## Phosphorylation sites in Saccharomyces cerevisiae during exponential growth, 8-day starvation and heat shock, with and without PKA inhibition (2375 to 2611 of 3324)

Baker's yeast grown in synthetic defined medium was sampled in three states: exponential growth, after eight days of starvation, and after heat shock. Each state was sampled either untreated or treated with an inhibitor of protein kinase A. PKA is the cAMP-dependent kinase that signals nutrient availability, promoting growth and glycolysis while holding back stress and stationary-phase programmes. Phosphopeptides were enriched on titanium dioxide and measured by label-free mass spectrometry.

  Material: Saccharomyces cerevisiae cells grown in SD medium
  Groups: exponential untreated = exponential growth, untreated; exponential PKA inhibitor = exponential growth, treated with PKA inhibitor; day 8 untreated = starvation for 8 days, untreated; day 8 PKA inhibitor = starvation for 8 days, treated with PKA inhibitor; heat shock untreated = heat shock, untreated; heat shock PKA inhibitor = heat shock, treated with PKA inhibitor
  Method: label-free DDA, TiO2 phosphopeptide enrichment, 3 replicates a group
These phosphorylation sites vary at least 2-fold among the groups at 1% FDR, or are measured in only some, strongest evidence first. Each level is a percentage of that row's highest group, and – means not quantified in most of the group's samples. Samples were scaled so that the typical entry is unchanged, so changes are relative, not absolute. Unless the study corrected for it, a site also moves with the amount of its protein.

| gene | site | accession | exponential untreated | exponential PKA inhibitor | day 8 untreated | day 8 PKA inhibitor | heat shock untreated | heat shock PKA inhibitor |
| --- | --- | --- | --- | --- | --- | --- | --- | --- |
| SPA2 | S274 | P23201 | 100 | 40 | – | 27 | 79 | 84 |
| BUD6 | S296 | P41697 | 100 | 21 | – | – | – | – |
| RFC1 | S40 | P38630 | 73 | 75 | 66 | 28 | 100 | 78 |
| NRG1 | S163 | Q03125 | 52 | 100 | 32 | 65 | 46 | 53 |
| STP4 | T191 | Q07351 | 21 | 24 | 100 | 48 | 20 | 30 |
| CRP1 | S332 and/or S335 | P38845 | 32 | 37 | 61 | 100 | 87 | 79 |
| EIS1 | S161 | Q05050 | 43 | 92 | – | 83 | 26 | 100 |
| SST2 | S587 | P11972 | 86 | 100 | – | – | 29 | 47 |
| AKL1 | T857 | P38080 | – | – | 100 | – | 22 | – |
| TOM6 | S16 | P33448 | – | – | 100 | – | – | 23 |
| FDO1 | S330 | P40214 | 100 | 20 | – | – | – | – |
| SSE1 | T36 | P32589 | – | – | 100 | 60 | 45 | 64 |
| DCP2 | S869 | P53550 | – | – | 100 | 26 | – | – |
| VMA1 | S346 | P17255 | 44 | 42 | 97 | 100 | 33 | 51 |
| NUP1 | S147 | P20676 | 100 | – | – | – | 28 | 42 |
| PAN1 | S991 | P32521 | – | – | 100 | 42 | – | – |
| STE20 | S924 | Q03497 | – | – | 100 | – | 22 | – |
| BBC1 | S103 | P47068 | 81 | 99 | 35 | 100 | 39 | 62 |
| DUN1 | S141 | P39009 | 89 | – | 100 | – | 21 | – |
| MLF3 | S439 | P32047 | 46 | 100 | – | – | 40 | 47 |
| MIH1 | S27 | P23748 | 100 | – | – | – | 29 | – |
| CMK1 | S417 | P27466 | 64 | 100 | 56 | 27 | 32 | 46 |
| TSL1 | S161 | P38427 | 27 | 90 | 42 | 100 | 40 | 83 |
| BRE5 | S252 | P53741 | – | – | 100 | 20 | – | – |
| KRE33 | S1001 | P53914 | 49 | 41 | 100 | 23 | 62 | 37 |
| PKC1 | S781 | P24583 | 46 | 100 | 32 | 24 | – | – |
| VHS2 | S172 | P40463 | 67 | 100 | 25 | 70 | 70 | 55 |
| MSC3 | S55 | Q05812 | – | – | 100 | 17 | – | – |
| NUP159 | S404 | P40477 | 100 | 97 | 87 | 33 | 55 | 54 |
| SUM1 | S621 | P46676 | – | – | 28 | 100 | – | – |
| AVO2 | S350 | Q04749 | 100 | 87 | 75 | 32 | 87 | 74 |
| BUD6 | S233 | P41697 | 62 | 100 | 29 | 45 | 52 | 34 |
| YJL016W | S558 | P47072 | – | 100 | – | 48 | 26 | 42 |
| GYL1 | S37 | Q04322 | 40 | 41 | – | 100 | 24 | 49 |
| EFR3 | S735 | Q03653 | 73 | 77 | 25 | 100 | 73 | 63 |
| SRC1 | S301 | Q03707 | 95 | 86 | 35 | 37 | 68 | 100 |
| SSK1 | T693 and/or S697 | Q07084 | 38 | 51 | 26 | 47 | 87 | 100 |
| SYH1 | S648 | Q02875 | 52 | 87 | 60 | 24 | 70 | 100 |
| RIM15 | S1534 | P43565 | 29 | 82 | – | – | 59 | 100 |
| VSB1 | S42 | P53273 | 50 | 50 | – | – | 100 | 88 |
| BOI1 | S86 | P38041 | 100 | – | – | – | 21 | – |
| YEH2 | S448 | Q07950 | – | – | 100 | 49 | 23 | – |
| NTH1 | S21 | P32356 | 22 | – | 34 | – | 37 | 100 |
| MLP1 | S1731 | Q02455 | 100 | 60 | 23 | – | – | – |
| RTC1 | S1089 | Q08281 | 100 | 79 | 24 | 40 | 87 | 57 |
| CUZ1 | S273 | P53899 | – | 25 | – | – | 100 | 94 |
| MYO2 | S1135 | P19524 | 67 | 27 | – | – | 100 | 66 |
| CRN1 | T520 | Q06440 | 22 | 32 | 100 | 22 | 31 | 60 |
| LDB19 | T795 | Q12502 | 65 | 23 | 42 | 100 | – | – |
| SND1 | S403 | Q04007 | 54 | 32 | – | – | 100 | – |
| RDI1 | S40 | Q12434 | 30 | 31 | 66 | 96 | 95 | 100 |
| PKH2 | S619 | Q12236 | 53 | 32 | 39 | 100 | 33 | 30 |
| VPS53 | S790 | P47061 | 30 | 83 | 100 | 91 | 42 | 29 |
| KAR2 | S574 | P16474 | – | – | 100 | 42 | – | – |
| AKL1 | T643 | P38080 | – | – | 100 | 99 | 23 | 32 |
| VRP1 | S695 | P37370 | 100 | 97 | – | 30 | 42 | 65 |
| RSR1 | S182 and/or S186 | P13856 | 100 | 100 | – | – | 59 | 32 |
| EBP2 | S12 | P36049 | – | – | 100 | 23 | – | – |
| FAB1 | T183 | P34756 | 100 | 94 | – | – | – | 32 |
| YHR097C | S203 | P38809 | – | – | 53 | 22 | – | 100 |
| NUR1 | S417 | Q12066 | 51 | 100 | – | 27 | 54 | 62 |
| NHX1 | S499 | Q04121 | – | 74 | 50 | 27 | – | 100 |
| EDE1 | T245 | P34216 | 50 | 29 | 100 | 96 | 37 | 45 |
| SRO9 | S433 | P25567 | 23 | – | – | – | 100 | – |
| YLR413W | S654 | Q06689 | 100 | 77 | – | – | 59 | 25 |
| MIH1 | S417 | P23748 | 100 | 73 | 53 | – | 24 | – |
| PSK1 | S626 | P31374 | – | – | 100 | 30 | – | – |
| VMA2 | S477 | P16140 | – | – | 100 | – | 23 | – |
| SRP101 | S239 | P32916 | – | 53 | 91 | 22 | 91 | 100 |
| CDC19 | S70 | P00549 | – | – | 100 | 15 | – | – |
| CBK1 | S66 | P53894 | 87 | 61 | 33 | 36 | 100 | 94 |
| HPR1 | S227 | P17629 | 47 | 37 | 100 | 63 | 39 | 26 |
| FLC1 | S712 | Q08967 | 47 | 24 | – | – | 100 | 60 |
| KIN2 | T1031 | P13186 | 32 | 30 | 38 | 100 | 67 | 96 |
| TY1B-PL | S964 | Q12414 | 40 | 27 | – | – | 100 | 99 |
| RAD1 | S1071 | P06777 | 38 | 29 | 100 | 27 | 43 | 64 |
| PMA1 | T912 | P05030 | 34 | 24 | 83 | 100 | 45 | 23 |
| YAP1 | S204 | P19880 | 37 | 52 | 100 | 65 | 25 | 40 |
| SEC16 | S1515 | P48415 | 100 | 61 | – | 33 | 91 | 88 |
| IML1 | S680 | P47170 | 100 | 61 | 31 | 69 | 34 | 27 |
| PTA1 | S500 | Q01329 | – | – | – | 100 | 33 | 21 |
| AXL2 | S805 | P38928 | 100 | 53 | – | – | 91 | 47 |
| PIB2 | S381 | P53191 | 69 | 100 | – | – | 30 | 54 |
| PKH3 | T493 | Q03306 | – | – | – | 100 | 30 | – |
| SLX4 | S486 | Q12098 | 100 | 32 | – | – | 38 | 30 |
| GLC8 | S224 | P41818 | 22 | 40 | 76 | 82 | 100 | 96 |
| PTR2 | S39 | P32901 | 48 | 43 | – | – | 100 | 33 |
| BNI4 | T410 | P53858 | – | – | 100 | 27 | – | – |
| BFR1 | S369 | P38934 | – | 28 | 100 | 50 | – | – |
| PIN4 | S638 | P34217 | 57 | 100 | 35 | 48 | 29 | 32 |
| GCS1 | S157 | P35197 | 29 | 98 | 97 | 45 | 79 | 100 |
| STE20 | T546 | Q03497 | 100 | 33 | – | – | 26 | – |
| AVO2 | S273 | Q04749 | 55 | 41 | 29 | 61 | 100 | 80 |
| MSC3 | S130 | Q05812 | 39 | 55 | – | 100 | 32 | 41 |
| PSK1 | S1023 | P31374 | 69 | 92 | 42 | 37 | 100 | 100 |
| IML2 | S268 | P47031 | 32 | 38 | – | 42 | 100 | 68 |
| SIS2 | T84 | P36024 | – | 35 | 100 | 33 | 33 | 63 |
| BEM3 | S423 | P32873 | 72 | 41 | 61 | 100 | 37 | 24 |
| SIP2 | S76 | P34164 | – | – | 100 | 31 | – | – |
| TRM44 | S107 | Q02648 | 72 | 72 | 26 | 58 | 100 | 56 |
| ROM2 | S628 | P51862 | 54 | 99 | 23 | 48 | 50 | 100 |
| YBR287W | S228 | P38355 | 67 | 100 | – | 26 | 73 | 55 |
| PEX30 | S424 | Q06169 | 87 | 100 | – | 45 | 30 | 46 |
| HRK1 | T495 | Q08732 | – | – | 100 | 43 | 26 | 25 |
| HSP42 | S215 | Q12329 | – | – | 100 | 27 | – | – |
| SNF2 | S1375 | P22082 | 79 | 51 | 26 | 24 | 89 | 100 |
| STB3 | T370 | Q12427 | – | – | 25 | 100 | – | – |
| RIM15 | S1044 | P43565 | 61 | 100 | 61 | 56 | 27 | 33 |
| IST2 | S757 | P38250 | 83 | 99 | 27 | 53 | 77 | 100 |
| UPC2 | T122 | Q12151 | 75 | 100 | 59 | 62 | 26 | 58 |
| CDC10 | S312 | P25342 | 100 | 41 | – | 21 | – | 91 |
| LYS21 | S409 | Q12122 | – | – | 100 | 29 | – | – |
| GPB2 | S243 | P39717 | 41 | – | 100 | 77 | 21 | – |
| APL3 | T727 | P38065 | 26 | – | – | 23 | 100 | – |
| NQM1 | S238 | P53228 | – | – | 26 | 100 | – | – |
| LAM5 | S81 | P43560 | – | – | 100 | 32 | – | – |
| SMY2 | S545 | P32909 | 17 | – | 100 | 71 | – | – |
| CRP1 | S343 | P38845 | 75 | 28 | 22 | 100 | 33 | 56 |
| GIN4 | S409 | Q12263 | 55 | 42 | – | – | 100 | 44 |
| GUT2 | S304 | P32191 | – | 35 | 100 | 69 | – | 31 |
| RTN2 | S247 | Q12443 | – | 25 | 79 | 100 | – | – |
| BCK1 | S411 | Q01389 | 63 | 43 | 28 | 93 | 100 | – |
| NET1 | S830 | P47035 | 100 | 87 | – | 29 | 55 | 41 |
| VTC3 | S622 | Q02725 | 51 | 61 | 100 | 28 | 79 | 53 |
| ECM21 | S1039 | P38167 | 100 | 74 | 52 | 29 | 88 | 66 |
| UBP1 | S531 | P25037 | 100 | 93 | 57 | 36 | 37 | 38 |
| BMS1 | S228 | Q08965 | 100 | 16 | – | – | – | – |
| SBE2 | S471 | P42223 | 100 | 39 | 58 | – | – | 26 |
| NOP8 | S306 | Q08287 | – | – | 29 | 100 | – | – |
| ECM21 | S960 | P38167 | 66 | 100 | 30 | 44 | 50 | 47 |
| GPH1 | T18 | P06738 | 38 | 78 | – | 66 | 27 | 100 |
| AVT1 | S115 | P47082 | 28 | 39 | 26 | 54 | 63 | 100 |
| NPL3 | S349 | Q01560 | 49 | 34 | 32 | – | 100 | 89 |
| ESC1 | S1527 | Q03661 | – | – | 100 | – | – | 23 |
| YER079W | S60 | P40052 | 28 | 69 | 77 | 100 | 53 | 58 |
| ULP2 | S788 | P40537 | 84 | 100 | 34 | – | 72 | 24 |
| HOB2 | S2292 | Q06116 | – | 24 | 67 | 100 | 76 | 99 |
| KEL1 | S1019 | P38853 | – | 29 | 40 | 100 | – | – |
| ZRG8 | S403 | P40021 | 53 | – | 100 | 29 | 92 | 89 |
| OSH3 | T210 | P38713 | 66 | 60 | 100 | 69 | 34 | 44 |
| PPZ2 | S299 | P33329 | 61 | 100 | 31 | 66 | 36 | 97 |
| YEF3 | S642 | P16521 | – | – | 100 | 23 | 45 | 25 |
| SBE22 | S45 | P38814 | 40 | 26 | 100 | – | 47 | 100 |
| RIM8 | S233 | P53179 | – | – | 100 | – | 28 | – |
| TIF4631 | S908 | P39935 | 43 | 100 | 95 | 80 | 56 | 31 |
| BCD1 | S330 | P38772 | 88 | 68 | 41 | 35 | 100 | 73 |
| NOP13 | T105 | P53883 | – | – | 100 | 23 | 51 | – |
| RAD16 | S49 | P31244 | 74 | 59 | 100 | – | 55 | 27 |
| TUS1 | S173 and/or S176 | Q06412 | 38 | 100 | – | 33 | 32 | 30 |
| OSH2 | S422 | Q12451 | 69 | 80 | 25 | 41 | 100 | 61 |
| SUM1 | S379 | P46676 | 100 | 95 | 30 | 57 | 89 | 67 |
| SIP1 | S331 | P32578 | 35 | 25 | 97 | 100 | 61 | 47 |
| YLR413W | S657 | Q06689 | 100 | 71 | – | – | 56 | 23 |
| MIG1 | S80 | P27705 | – | – | 100 | 31 | – | – |
| KIC1 | T645 | P38692 | – | – | – | 100 | 23 | 90 |
| ENT1 | S175 and/or T180 | Q12518 | 74 | 100 | 33 | 86 | 34 | 37 |
| LCB5 | S39 | Q06147 | – | – | 100 | 47 | – | – |
| LEO1 | S132 | P38439 | 30 | 31 | 23 | – | 100 | 97 |
| NVJ2 | S720 | Q06833 | 67 | 96 | 100 | 29 | 96 | 86 |
| ALY2 | S838 | P47029 | 100 | 41 | – | 31 | 49 | 26 |
| ARO8 | S272 | P53090 | – | – | 100 | 37 | 26 | – |
| HSP30 | T315 | P25619 | – | – | 27 | 100 | 61 | 72 |
| CEX1 | S696 | Q12453 | 25 | 65 | – | – | – | 100 |
| OSH2 | S717 | Q12451 | 100 | 46 | – | 17 | 97 | 36 |
| MET12 | S421 | P46151 | – | 59 | 23 | 42 | – | 100 |
| ATG13 | S355 | Q06628 | 100 | 51 | 53 | 29 | 53 | 33 |
| LSB3 | S435 | P43603 | – | – | 100 | 64 | 75 | 37 |
| MYO2 | S1131 | P19524 | 83 | 27 | – | – | 100 | 66 |
| DEP1 | S120 | P31385 | – | – | 100 | 82 | – | 27 |
| MBR1 | S68 | P23493 | – | 28 | 100 | – | – | 79 |
| RPN1 | S695 | P38764 | – | – | 100 | 81 | 36 | – |
| IRS4 | S359 | P36115 | – | – | – | 100 | – | 22 |
| CST6 | S396 | P40535 | 27 | 26 | 100 | 26 | 31 | 53 |
| RNR2 | S24 | P09938 | – | – | 100 | 27 | 25 | – |
| YCK2 | T70 | P23292 | 30 | 40 | 53 | 100 | 56 | 52 |
| FMP27 | T2020 | Q06179 | 100 | – | 31 | 45 | 91 | – |
| ULP2 | S795 | P40537 | 67 | 100 | – | – | 37 | 34 |
| HER1 | T219 | Q12276 | 30 | 74 | 41 | – | 100 | 77 |
| TEF1 | S173 | P02994 | – | – | 100 | 22 | – | – |
| GIN4 | S889 | Q12263 | 55 | 9 | 64 | – | 100 | 45 |
| PKH2 | S138 | Q12236 | 100 | 82 | – | – | – | 30 |
| RGC1 | S866 | Q06108 | 47 | 91 | 42 | 27 | 100 | 76 |
| YER130C | S88 | P39959 | 60 | 32 | 75 | 33 | 100 | 72 |
| NDC80 | T54 | P40460 | 100 | 66 | 34 | – | – | – |
| MSN2 | S304 | P33748 | 30 | – | 100 | 71 | 58 | – |
| EDE1 | S241 | P34216 | 98 | 77 | 65 | 100 | 37 | 37 |
| BAS1 | S700 | P22035 | 50 | – | – | 45 | 100 | 25 |
| OCA4 | S291 | P25366 | – | – | 100 | 66 | – | 22 |
| HIP1 | T76 | P06775 | 100 | 98 | – | – | 75 | 28 |
| SKY1 | S432 | Q03656 | 100 | – | – | 25 | 78 | – |
| SAP190 | S16 | P36123 | – | – | – | 100 | 24 | 41 |
| TGL5 | Y676 | Q12043 | 100 | – | – | – | 36 | – |
| DIG2 | S225 | Q03373 | 82 | 49 | 28 | 96 | 43 | 100 |
| TY1B-PL | S38 | Q12414 | 66 | 100 | 38 | 28 | 41 | 48 |
| RMT2 | T61 | Q03305 | – | – | 100 | – | 25 | – |
| SFL1 | S220 | P20134 | 100 | – | – | – | 27 | – |
| PEX30 | S484 | Q06169 | 28 | 37 | – | 100 | – | – |
| CWC22 | S540 | P53333 | 31 | 38 | 100 | 86 | 28 | 27 |
| DCP2 | S679 | P53550 | 68 | 100 | 38 | – | 45 | 32 |
| YRB2 | T117 | P40517 | – | – | 100 | 26 | – | – |
| EIS1 | S171 | Q05050 | 23 | 49 | 100 | 63 | – | – |
| TPO1 | S91 | Q07824 | 33 | – | – | – | 100 | – |
| CHS5 | S573 | Q12114 | 38 | 100 | 25 | 63 | 69 | 82 |
| NVJ2 | S714 | Q06833 | – | – | 13 | 100 | 24 | 25 |
| UGP1 | S79 | P32861 | – | 26 | 100 | 34 | 31 | 26 |
| HCM1 | S61 and/or S66 | P25364 | 100 | 27 | – | – | – | 44 |
| YLR419W | S816 | Q06698 | – | – | 100 | 64 | 37 | 26 |
| SSZ1 | S480 | P38788 | 95 | 100 | 33 | 33 | 71 | 70 |
| ABP1 | S169 | P15891 | 52 | 46 | 71 | 100 | 30 | 65 |
| SEG1 | S352 | Q04279 | 78 | 100 | – | 31 | 70 | 50 |
| SAP1 | S460 | P39955 | – | – | 100 | 38 | – | – |
| ASH1 | S465 and/or S469 | P34233 | 87 | 100 | – | – | 33 | 51 |
| VRP1 | S709 | P37370 | 76 | 87 | 32 | 70 | 100 | 71 |
| SHE3 | S361 | P38272 | 41 | 100 | 33 | 36 | 62 | 91 |
| LEU1 | S44 | P07264 | – | – | 42 | 100 | – | – |
| SOK1 | S193 | P40317 | 71 | 100 | 51 | 79 | 39 | 46 |
| CDC55 | S401 | Q00362 | – | – | 100 | 27 | – | – |
| DHH1 | S14 | P39517 | 55 | 28 | 100 | 62 | 52 | 26 |
| LAM4 | S456 | P38800 | 29 | 91 | – | 58 | 36 | 100 |
| BBP1 | S112 | Q12365 | 29 | 26 | 100 | 65 | 39 | 88 |
| SIR4 | S1134 | P11978 | 100 | 71 | 31 | 48 | 66 | 90 |
| MAK11 | S380 | P20484 | 74 | 68 | 43 | 36 | 100 | 98 |
| YDL199C | S69 | Q12407 | 34 | 96 | – | 80 | 61 | 100 |
| RRP3 | S43 | P38712 | 100 | – | 40 | – | 52 | – |
| SWI6 | S176 | P09959 | 70 | 100 | – | – | 71 | 29 |
| GAT1 | S399 | P43574 | 93 | 30 | 86 | 100 | – | 50 |
| ARK1 | S569 | P53974 | – | – | 60 | 100 | 26 | – |
| SIN3 | S1483 | P22579 | 100 | 82 | 31 | 47 | 87 | 90 |
| JIP4 | S592 | Q03361 | 30 | 36 | – | 100 | 48 | 70 |
| PPZ2 | S336 | P33329 | 94 | 81 | 100 | – | – | 29 |
| HBS1 | S124 | P32769 | 100 | 34 | 59 | 53 | 32 | 33 |
| TY1B-PL | S1005 | Q12414 | 100 | 52 | 21 | – | 55 | 25 |
| ARA1 | T151 | P38115 | 28 | 45 | 100 | 59 | – | 45 |
| PPZ2 | S310 | P33329 | 100 | 100 | – | 74 | 46 | 33 |
| CRM2 | S751 | Q12275 | 27 | 62 | 30 | 86 | 80 | 100 |
| PRK1 | S491 and/or S494 | P40494 | 62 | 100 | – | – | 43 | – |
| BUD6 | S327 | P41697 | 65 | 100 | – | 32 | 60 | 89 |